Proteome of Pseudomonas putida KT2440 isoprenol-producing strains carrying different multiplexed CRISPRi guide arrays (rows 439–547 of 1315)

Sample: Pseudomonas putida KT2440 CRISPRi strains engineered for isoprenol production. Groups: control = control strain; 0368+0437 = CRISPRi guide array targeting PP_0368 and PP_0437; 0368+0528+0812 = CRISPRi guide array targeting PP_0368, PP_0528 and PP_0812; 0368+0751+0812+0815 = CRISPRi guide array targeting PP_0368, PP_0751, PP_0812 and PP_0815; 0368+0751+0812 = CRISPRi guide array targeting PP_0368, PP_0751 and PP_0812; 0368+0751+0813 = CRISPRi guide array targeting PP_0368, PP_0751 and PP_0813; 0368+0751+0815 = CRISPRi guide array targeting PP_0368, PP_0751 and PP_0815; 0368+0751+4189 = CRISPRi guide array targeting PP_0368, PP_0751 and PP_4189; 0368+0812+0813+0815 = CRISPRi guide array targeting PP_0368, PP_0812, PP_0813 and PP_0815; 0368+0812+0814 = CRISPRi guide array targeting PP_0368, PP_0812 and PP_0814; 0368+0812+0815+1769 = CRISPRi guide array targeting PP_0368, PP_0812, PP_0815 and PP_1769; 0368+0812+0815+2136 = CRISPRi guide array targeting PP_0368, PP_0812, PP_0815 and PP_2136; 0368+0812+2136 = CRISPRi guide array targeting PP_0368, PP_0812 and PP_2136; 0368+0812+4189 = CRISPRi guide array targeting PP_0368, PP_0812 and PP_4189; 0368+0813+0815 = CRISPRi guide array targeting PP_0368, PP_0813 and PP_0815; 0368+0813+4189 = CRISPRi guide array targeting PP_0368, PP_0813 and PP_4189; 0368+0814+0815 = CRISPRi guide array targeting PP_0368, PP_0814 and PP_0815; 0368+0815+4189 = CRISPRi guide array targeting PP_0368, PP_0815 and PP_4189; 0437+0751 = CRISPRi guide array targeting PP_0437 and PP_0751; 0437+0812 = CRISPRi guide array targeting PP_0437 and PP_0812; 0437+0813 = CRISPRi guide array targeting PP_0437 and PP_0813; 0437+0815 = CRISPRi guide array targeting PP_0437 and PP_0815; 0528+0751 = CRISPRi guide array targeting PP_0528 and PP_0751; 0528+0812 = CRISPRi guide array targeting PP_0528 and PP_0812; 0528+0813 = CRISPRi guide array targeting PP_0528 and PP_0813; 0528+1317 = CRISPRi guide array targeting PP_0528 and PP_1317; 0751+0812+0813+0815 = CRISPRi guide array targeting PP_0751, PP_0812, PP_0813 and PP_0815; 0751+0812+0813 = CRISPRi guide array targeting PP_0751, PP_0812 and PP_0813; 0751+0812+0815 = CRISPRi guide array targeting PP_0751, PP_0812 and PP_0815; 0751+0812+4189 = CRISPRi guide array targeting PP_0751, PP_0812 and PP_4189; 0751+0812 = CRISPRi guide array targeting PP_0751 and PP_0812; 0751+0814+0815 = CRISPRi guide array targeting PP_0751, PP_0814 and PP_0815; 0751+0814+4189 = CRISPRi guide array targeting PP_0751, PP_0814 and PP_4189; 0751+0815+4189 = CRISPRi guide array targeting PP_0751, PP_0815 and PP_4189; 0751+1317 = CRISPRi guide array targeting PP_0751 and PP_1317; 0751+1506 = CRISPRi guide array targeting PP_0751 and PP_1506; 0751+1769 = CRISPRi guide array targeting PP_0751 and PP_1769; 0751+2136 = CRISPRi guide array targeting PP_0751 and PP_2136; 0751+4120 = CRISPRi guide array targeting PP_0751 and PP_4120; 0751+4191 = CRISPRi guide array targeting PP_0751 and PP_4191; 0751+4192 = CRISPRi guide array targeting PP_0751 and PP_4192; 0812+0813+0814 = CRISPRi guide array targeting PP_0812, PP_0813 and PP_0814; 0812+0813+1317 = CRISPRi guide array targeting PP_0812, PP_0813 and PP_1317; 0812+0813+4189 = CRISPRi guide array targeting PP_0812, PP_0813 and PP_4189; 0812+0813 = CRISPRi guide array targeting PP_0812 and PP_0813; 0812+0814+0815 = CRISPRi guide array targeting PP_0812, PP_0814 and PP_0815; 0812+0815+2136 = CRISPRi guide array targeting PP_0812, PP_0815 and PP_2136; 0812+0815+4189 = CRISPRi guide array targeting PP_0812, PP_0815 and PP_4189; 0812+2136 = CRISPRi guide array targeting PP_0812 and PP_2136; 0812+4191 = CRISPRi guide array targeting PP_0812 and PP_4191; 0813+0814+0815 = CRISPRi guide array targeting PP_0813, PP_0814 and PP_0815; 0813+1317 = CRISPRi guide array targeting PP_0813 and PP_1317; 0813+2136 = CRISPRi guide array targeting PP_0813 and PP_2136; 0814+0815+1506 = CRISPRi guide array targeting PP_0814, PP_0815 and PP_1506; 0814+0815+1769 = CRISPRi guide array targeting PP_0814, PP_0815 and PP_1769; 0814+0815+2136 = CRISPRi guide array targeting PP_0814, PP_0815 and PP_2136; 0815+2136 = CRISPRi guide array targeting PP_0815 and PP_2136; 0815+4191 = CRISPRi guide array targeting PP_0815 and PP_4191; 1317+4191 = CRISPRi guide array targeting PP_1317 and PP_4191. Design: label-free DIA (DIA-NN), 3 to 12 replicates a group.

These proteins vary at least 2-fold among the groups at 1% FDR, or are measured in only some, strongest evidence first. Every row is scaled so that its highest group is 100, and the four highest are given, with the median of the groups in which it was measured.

• cysteine desulfurase (pvdN) [0368+0812+4189 (100), 0751+0812+4189 (77), 0437+0813 (64), 0812+0813+1317 (56), median of 19 (24)]
• Uncharacterized protein (PP_3909) [0528+0813 (100), 0528+0751 (92), 0751+4120 (86), 0751+0812 (83), median of 59 (54)]
• DUF1090 domain-containing protein (PP_4969) [0437+0812 (100), 0437+0751 (90), 0813+0814+0815 (85), 0368+0814+0815 (85), median of 59 (58)]
• Acetyltransferase component of pyruvate dehydrogenase complex (aceF) [0437+0751 (100), 0815+4191 (95), 0368+0437 (94), 0751+1769 (93), median of 59 (66)]
• Saccharopine dehydrogenase (PP_2928) [0751+1769 (100), 0751+1506 (98), 0751+4120 (95), 0815+4191 (93), median of 59 (68)]
• Dihydrolipoamide acetyltransferase component of pyruvate dehydrogenase complex (bkdB) [0528+1317 (100), 0812+0813+0814 (85), 0751+0814+4189 (67), 0751+0814+0815 (65), median of 59 (39)]
• Anthranilate synthase component 1 (trpE) [0751+1769 (100), 0814+0815+1769 (89), 0751+1317 (85), control (85), median of 59 (66)]
• JmjC domain-containing protein (PP_4017) [0751+1317 (100), 0751+2136 (96), 0812+2136 (88), 0368+0751+0812 (75), median of 59 (56)]
• thioredoxin-dependent peroxiredoxin (PP_1235) [0368+0751+0812 (100), 0368+0812+0815+2136 (87), 0368+0812+0813+0815 (87), 0812+0813+4189 (86), median of 59 (49)]
• Glycosyl transferase, group 1 family protein (PP_3139) [0751+0812+0813+0815 (100), 0813+0814+0815 (92), 0528+1317 (91), 0751+0812 (91), median of 58 (49)]
• Phosphofructokinase (fruK) [0528+1317 (100), 0528+0751 (82), 0528+0812 (71), 0368+0812+2136 (70), median of 59 (40)]
• Transferase (PP_3134) [0813+0814+0815 (100), 0812+0814+0815 (96), 0368+0751+0815 (95), 0528+1317 (92), median of 49 (60)]
• Outer membrane heme receptor (PP_1006) [0813+1317 (100), 0812+0813+1317 (96), 0368+0813+0815 (88), 0812+0813+0814 (77), median of 37 (33)]
• Sensor histidine kinase/response regulator (PP_4363) [0368+0751+0815 (100), 0812+0814+0815 (90), 0813+0814+0815 (87), 0368+0813+0815 (80), median of 43 (38)]
• Small ribosomal subunit protein uS7 (rpsG) [0751+1317 (100), 0751+1506 (97), 0751+2136 (96), 0751+1769 (94), median of 59 (69)]
• Copper resistance protein A (copA-II) [0812+2136 (100), 0368+0437 (99), 0751+0812+0815 (88), 0368+0812+2136 (87), median of 56 (48)]
• UPF0502 protein PP_2442 (PP_2442) [0368+0814+0815 (100), 0368+0751+0812 (97), 0812+0815+2136 (96), 0812+0813+4189 (93), median of 59 (50)]
• Glycine-glutamate dipeptide porin (opdP) [0368+0528+0812 (100), 0751+1506 (82), 0751+0812 (71), 0812+0813+1317 (66), median of 57 (33)]
• NADH-quinone oxidoreductase subunit G (nuoG) [0751+1506 (100), 0751+0812+0815 (99), 0815+4191 (95), 0751+2136 (93), median of 59 (69)]
• Carbonic anhydrase (cynT) [0528+0813 (100), 0368+0812+2136 (99), 0528+0751 (90), 0368+0751+4189 (89), median of 59 (70)]
• Magnesium chelatase, subunit ChII (PP_3506) [0814+0815+1506 (100), 0812+4191 (56), 0751+1506 (55), 0815+4191 (48), median of 58 (19)]
• L-alpha-hydroxyglutaric acid gamma-lactonase (ppgL) [0815+2136 (100), 0813+0814+0815 (96), 0751+0812+0815 (79), 0368+0814+0815 (73), median of 57 (44)]
• 3-demethoxyubiquinol 3-hydroxylase (coq7) [0812+0813+1317 (100), 0437+0812 (89), 0437+0813 (84), 0368+0812+0814 (80), median of 51 (50)]
• ATP-grasp fold RimK-type domain-containing protein (PP_3706) [0437+0751 (100), 0368+0812+0815+2136 (80), 0368+0751+0812+0815 (75), 0368+0812+0813+0815 (74), median of 59 (59)]
• DNA helicase-related protein (PP_3691) [0815+4191 (100), 0751+1506 (55), 0751+0812+0815 (49), 0368+0813+4189 (48), median of 59 (16)]
• Lipoprotein (PP_0091) [0813+0814+0815 (100), 0751+0812+0813 (99), 0814+0815+1506 (99), 0528+1317 (91), median of 59 (59)]
• Amino acid ABC transporter, periplasmic amino acid-binding protein (PP_4428) [0751+0812+0815 (100), 0751+0812+0813 (89), 0815+4191 (70), 0368+0812+0815+1769 (48), median of 51 (17)]
• Branched-chain alpha-keto acid dehydrogenase complex, beta subunit (bkdAB) [0528+1317 (100), 0528+0751 (93), 0751+1506 (89), 0751+4120 (81), median of 59 (36)]
• Glutaredoxin (grxD) [0437+0751 (100), 0751+1769 (94), 0812+4191 (85), 0751+4120 (84), median of 59 (59)]
• Small ribosomal subunit protein uS2 (rpsB) [0368+0812+2136 (100), 0751+1506 (100), 0751+1317 (99), 0751+2136 (95), median of 59 (73)]
• Tricarboxylate-specific outer membrane porin (opdH) [0751+1769 (100), 0812+4191 (69), 0528+0813 (68), 0368+0528+0812 (68), median of 36 (30)]
• Small ribosomal subunit protein bS6 (rpsF) [0751+1317 (100), 0368+0812+2136 (99), 0751+2136 (97), 0751+1769 (96), median of 59 (71)]
• Peptidase M14 carboxypeptidase A domain-containing protein (PP_2364) [0813+0814+0815 (100), 0528+0813 (99), 0528+0812 (98), 0813+1317 (97), median of 59 (78)]
• AMP nucleosidase (PP_3662) [0437+0813 (100), 0368+0751+4189 (94), 0437+0751 (90), 0368+0814+0815 (87), median of 59 (67)]
• NAD-binding protein (PP_1392) [0368+0751+4189 (100), 0751+0812+0815 (85), 0812+0814+0815 (84), 0815+2136 (81), median of 59 (53)]
• Small ribosomal subunit protein uS5 (rpsE) [0751+1317 (100), 0751+1769 (100), control (100), 0751+1506 (99), median of 59 (70)]
• Exopolysaccharide transport protein (PP_3127) [0528+1317 (100), 0368+0813+0815 (97), 0368+0812+0813+0815 (86), 0812+0813+1317 (86), median of 59 (51)]
• Cell division protein (dedD) [0751+4191 (100), 0528+0813 (98), 0751+1769 (94), 0812+0813 (93), median of 59 (61)]
• histidine kinase (PP_4988) [0815+4191 (100), 0751+0815+4189 (93), 0751+0812+0815 (76), 0751+0814+4189 (71), median of 58 (43)]
• Multidrug efflux MFS membrane fusion protein (PP_1272) [control (100), 0368+0812+0815+1769 (87), 0751+1317 (76), 0751+1769 (66), median of 41 (33)]
• Methyl-accepting chemotaxis transducer (PP_1488) [0437+0813 (100), 0812+0813+1317 (95), 0812+0814+0815 (89), 0751+0812+0815 (84), median of 59 (67)]
• Methyl-accepting chemotaxis transducer (PP_0584) [0528+0813 (100), 0528+1317 (88), 0528+0751 (83), 0812+0813 (79), median of 59 (58)]
• lipopolysaccharide heptosyltransferase II (waaF) [0368+0751+0812 (100), 0368+0751+0813 (100), 0751+0812+0813 (98), 0814+0815+2136 (91), median of 59 (63)]
• Pyrimidine/purine nucleoside phosphorylase (ppnP) [0814+0815+1506 (100), 0751+0812+0815 (96), 0368+0528+0812 (95), 0437+0813 (92), median of 59 (71)]
• YheO domain-containing protein (PP_3192) [0368+0751+4189 (100), 0368+0813+0815 (97), 0751+0812+0813 (89), 0368+0437 (89), median of 58 (66)]
• OmpA/MotB domain-containing protein (yiaD) [0368+0751+4189 (100), 0812+0813+0814 (96), 1317+4191 (92), 0368+0812+0814 (88), median of 59 (68)]
• Large ribosomal subunit protein uL10 (rplJ) [0751+1506 (100), 0751+1317 (100), 0368+0812+2136 (96), 0813+2136 (96), median of 59 (73)]
• Large ribosomal subunit protein bL17 (rplQ) [0368+0812+2136 (100), 0368+0813+4189 (79), 0368+0812+0815+1769 (77), 0812+0813+1317 (77), median of 59 (43)]
• Anthranilate phosphoribosyltransferase (trpD) [0751+1769 (100), 0751+4192 (88), 0814+0815+1769 (88), control (86), median of 59 (66)]
• 8-oxo-dGTP diphosphatase (PP_1348) [0368+0751+0815 (100), 0368+0751+0812+0815 (93), 0368+0812+0813+0815 (90), 0368+0812+0815+2136 (87), median of 59 (50)]
• aconitate hydratase (acnA-II) [0751+1506 (100), 0814+0815+1769 (99), control (94), 0368+0812+0814 (89), median of 59 (68)]
• Glutamate synthase (NADPH) beta subunit (gltD) [0751+2136 (100), 0368+0437 (97), 0751+1317 (96), 0812+4191 (95), median of 59 (72)]
• Enzyme (PP_4315) [0813+0814+0815 (100), 0368+0751+0815 (98), 0812+0814+0815 (94), 0368+0812+0815+2136 (94), median of 59 (63)]
• ABC efflux transporter, ATP-binding protein (PP_2668) [0528+1317 (100), 0528+0751 (64), 0751+1506 (43), 0813+1317 (40), median of 15 (18)]
• Universal stress protein family (PP_2648) [0814+0815+1769 (100), 0368+0812+0815+1769 (96), 0751+1769 (92), 0815+4191 (86), median of 59 (54)]
• S-adenosylmethionine synthase (metK) [0814+0815+1506 (100), 0437+0751 (90), 0812+0813 (88), 0368+0815+4189 (85), median of 59 (59)]
• Delta 1-piperideine-2-carboxylate reductase (dpkA) [0814+0815+2136 (100), 0528+1317 (79), 0812+0815+4189 (79), 0368+0812+2136 (74), median of 59 (45)]
• Alcohol dehydrogenase, zinc-containing (PP_4760) [0751+0812 (100), 0528+0812 (78), 0813+1317 (74), 0437+0813 (71), median of 59 (47)]
• ATP-dependent DNA helicase RecQ (recQ) [0751+1317 (100), 0751+2136 (98), 0368+0812+2136 (92), 0812+0813+0814 (89), median of 58 (59)]
• Transglutaminase-like superfamily domain protein (PP_2686) [0751+0812+0813 (100), 0437+0815 (96), 0813+0814+0815 (93), 0368+0813+0815 (81), median of 42 (19)]
• S-ureidoglycine aminohydrolase (allE) [0751+0812+0815 (100), 0751+2136 (98), 0812+0813+4189 (96), 0368+0812+0814 (85), median of 59 (55)]
• Ketoglutaramate omega-amidase (PP_0859) [0815+2136 (100), 0368+0751+0815 (98), 0751+0812+0813 (89), 0812+0814+0815 (86), median of 55 (58)]
• Acyl-CoA dehydrogenase (PP_3638) [0814+0815+1506 (100), 0528+0812 (75), 0813+0814+0815 (67), 0368+0813+0815 (57), median of 40 (29)]
• Flagellar hook-associated protein 1 (flgK) [0751+0812+0813 (100), 0751+2136 (96), 0751+0814+0815 (65), 0751+0812+0813+0815 (64), median of 59 (36)]
• HPt domain-containing protein (PP_4362) [0368+0814+0815 (100), 0368+0751+0813 (93), 0368+0751+0815 (84), 0368+0751+0812 (84), median of 34 (27)]
• Methyl-accepting chemotaxis protein McpS (mcpS) [0813+0814+0815 (100), 0814+0815+1506 (100), 0368+0751+0815 (98), 0812+0814+0815 (97), median of 59 (68)]
• Peptidyl-prolyl cis-trans isomerase (fklB-I) [0751+4120 (100), 0437+0751 (91), 0528+0813 (89), 0813+2136 (86), median of 59 (59)]
• Fumarate hydratase class II (fumC) [0813+0814+0815 (100), 0368+0751+0815 (95), 0812+0814+0815 (94), 0812+0815+4189 (91), median of 59 (49)]
• 5-hydroxyisourate hydrolase (pucM) [0528+0812 (100), 0812+2136 (93), 0528+0751 (92), 0368+0528+0812 (91), median of 59 (74)]
• 6-phosphogluconolactonase (pgl) [0528+0813 (100), 0528+0751 (85), 0815+2136 (83), 0368+0812+0813+0815 (81), median of 59 (71)]
• HTH-type transcriptional regulator BetI (betI) [0751+0812+0815 (100), 0751+0812 (99), 0751+0812+0813 (96), 0368+0437 (93), median of 59 (46)]
• Probable periplasmic serine endoprotease DegP-like (PP_1430) [0751+4192 (100), 0751+4191 (98), 0751+0812+0815 (98), 1317+4191 (95), median of 59 (67)]
• Aerotaxis receptor (PP_2111) [0368+0814+0815 (100), 0437+0815 (100), 0812+0814+0815 (93), 0751+0812+0815 (92), median of 59 (68)]
• PepSY domain-containing protein (PP_2345) [0437+0815 (100), 0368+0751+0812 (93), 0528+1317 (91), 0368+0812+0814 (91), median of 46 (35)]
• Alpha-1,4 glucan phosphorylase (glgP) [0751+4191 (100), 0751+4120 (90), 0751+4192 (86), 1317+4191 (86), median of 59 (63)]
• aminomethyltransferase (gcvT-I) [0437+0751 (100), 0812+0813+4189 (95), 0368+0812+0815+1769 (86), 0751+4120 (86), median of 59 (67)]
• Iron-binding protein IscA (iscA) [0751+1317 (100), 0437+0751 (95), 0751+2136 (93), 0368+0812+4189 (84), median of 58 (35)]
• Quinoprotein dehydrogenase-associated SoxYZ-like carrier (PP_2677) [0528+1317 (100), 0813+1317 (48), 0528+0813 (44), 0528+0751 (27), median of 11 (18)]
• DUF6602 domain-containing protein (PP_3707) [0812+0813+1317 (100), 0368+0814+0815 (93), 0528+0812 (90), 0812+2136 (83), median of 57 (62)]
• 2-dehydro-3-deoxyphosphooctonate aldolase 2 (kdsA2) [0812+2136 (100), 0751+1317 (98), 0528+0812 (98), 0751+2136 (90), median of 59 (77)]
• DUF4398 domain-containing protein (PP_1503) [0751+4192 (100), 0751+4191 (99), 1317+4191 (99), 0368+0751+4189 (81), median of 49 (31)]
• Of ABC superfamily informational factor: ATP-binding components (yheS) [0368+0812+4189 (100), 0751+0812+4189 (100), 0368+0813+4189 (90), 0751+4192 (89), median of 58 (50)]
• Peptidyl-prolyl cis-trans isomerase C (Rotamase C) (ppiC-II) [0437+0751 (100), 0751+1317 (99), 0751+2136 (85), 0368+0751+4189 (78), median of 59 (45)]
• Thiopurine S-methyltransferase (tpm) [0528+0812 (100), 0437+0815 (84), 0368+0815+4189 (84), 0368+0751+0815 (77), median of 52 (45)]
• aldehyde dehydrogenase (NAD(+)) (amaB) [0812+0815+4189 (100), 0528+1317 (100), 0812+0813 (100), 0814+0815+1506 (97), median of 59 (61)]
• Transcriptional regulator, LysR family (PP_4460) [0812+0813+1317 (100), 0812+0813+4189 (72), 0368+0751+0812+0815 (68), 0814+0815+1506 (68), median of 57 (41)]
• Ribosomal RNA small subunit methyltransferase G (rsmG) [0368+0751+0813 (100), 0368+0812+0814 (93), 0368+0751+4189 (92), 0368+0814+0815 (91), median of 59 (41)]
• Beta-ketoacyl-[acyl-carrier-protein] synthase III N-terminal domain-containing protein (PP_3787) [0368+0815+4189 (100), 0814+0815+1506 (70), 0751+0815+4189 (50), 0368+0751+4189 (46), median of 9 (40)]
• Uridylate kinase (pyrH) [0368+0813+4189 (100), 0368+0751+4189 (96), 0751+4191 (94), 0368+0812+4189 (94), median of 59 (72)]
• Membrane protein FxsA (PP_1359) [0437+0751 (100), 0751+4120 (82), 0751+4191 (81), 0751+1769 (73), median of 58 (44)]
• NAD(P)-binding domain-containing protein (PP_0550) [0528+0751 (100), 0813+0814+0815 (95), 0368+0814+0815 (88), 0528+1317 (85), median of 59 (58)]
• Lipoprotein (PP_3014) [0751+0812+0815 (100), 0751+4120 (86), 0751+1506 (83), 0368+0751+0813 (81), median of 50 (42)]
• GGDEF domain protein (PP_0165) [0815+2136 (100), 0437+0815 (97), 0814+0815+1506 (94), 0814+0815+2136 (93), median of 59 (58)]
• ornithine decarboxylase (speC) [0751+4191 (100), 0751+4192 (98), 0368+0751+4189 (93), 1317+4191 (85), median of 59 (64)]
• Uncharacterized protein (PP_5658) [0437+0751 (100), 0751+2136 (84), 0751+1317 (82), 0368+0751+4189 (80), median of 59 (48)]
• alcohol dehydrogenase (adhP) [0751+1769 (100), 0814+0815+1769 (94), 0368+0751+0815 (92), 0368+0751+0812+0815 (89), median of 59 (68)]
• DNA mismatch repair protein MutS (mutS) [0815+4191 (100), 0751+1506 (95), 0812+4191 (83), 0751+2136 (77), median of 59 (52)]
• Glucose-1-phosphate thymidylyltransferase (rfbA) [0368+0751+0813 (100), 0368+0813+4189 (95), 0368+0812+2136 (95), 0368+0751+0812 (94), median of 59 (72)]
• Toxin secretion ATP-binding protein (paxB) [0751+4192 (100), 0751+0812+0815 (80), 0813+0814+0815 (80), 0812+0814+0815 (79), median of 59 (57)]
• GGDEF domain protein (PP_0914) [0812+0814+0815 (100), 0368+0751+0815 (85), 0528+1317 (83), 0815+4191 (83), median of 59 (54)]
• Glutathione S-transferase family protein (PP_1821) [0813+0814+0815 (100), 0812+0814+0815 (98), 0815+2136 (95), 0751+0812+0815 (92), median of 59 (74)]
• DUF883 domain-containing protein (PP_0085) [0368+0751+4189 (100), 1317+4191 (93), 0751+4192 (87), 0751+4191 (86), median of 37 (27)]
• Polyphosphate kinase-2-related domain-containing protein (PP_1752) [0814+0815+1506 (100), 0815+2136 (90), 0368+0812+0813+0815 (89), 0812+0814+0815 (87), median of 59 (68)]
• UDP-glucose 4-epimerase (galE) [0812+0814+0815 (100), 0528+1317 (99), 0368+0812+4189 (95), 0813+0814+0815 (94), median of 58 (61)]
• Organic hydroperoxide resistance protein (ohr) [0812+0813+0814 (100), 0368+0814+0815 (95), 0814+0815+1769 (73), 0528+1317 (69), median of 59 (42)]
• Bifunctional protein FolD 2 (folD2) [0368+0751+4189 (100), 0368+0813+4189 (91), 0751+2136 (90), 0751+1317 (87), median of 59 (60)]
• Uncharacterized protein (PP_5643) [0812+2136 (100), 0813+1317 (86), 0368+0815+4189 (82), 0815+2136 (70), median of 59 (53)]
• Protein ClpV1 (clpV) [0528+1317 (100), 0813+0814+0815 (99), 0368+0751+4189 (96), control (88), median of 59 (69)]
• XRE family transcriptional regulator (PP_2232) [0814+0815+2136 (100), 0368+0437 (93), 0368+0751+0812+0815 (93), 0812+0814+0815 (88), median of 41 (63)]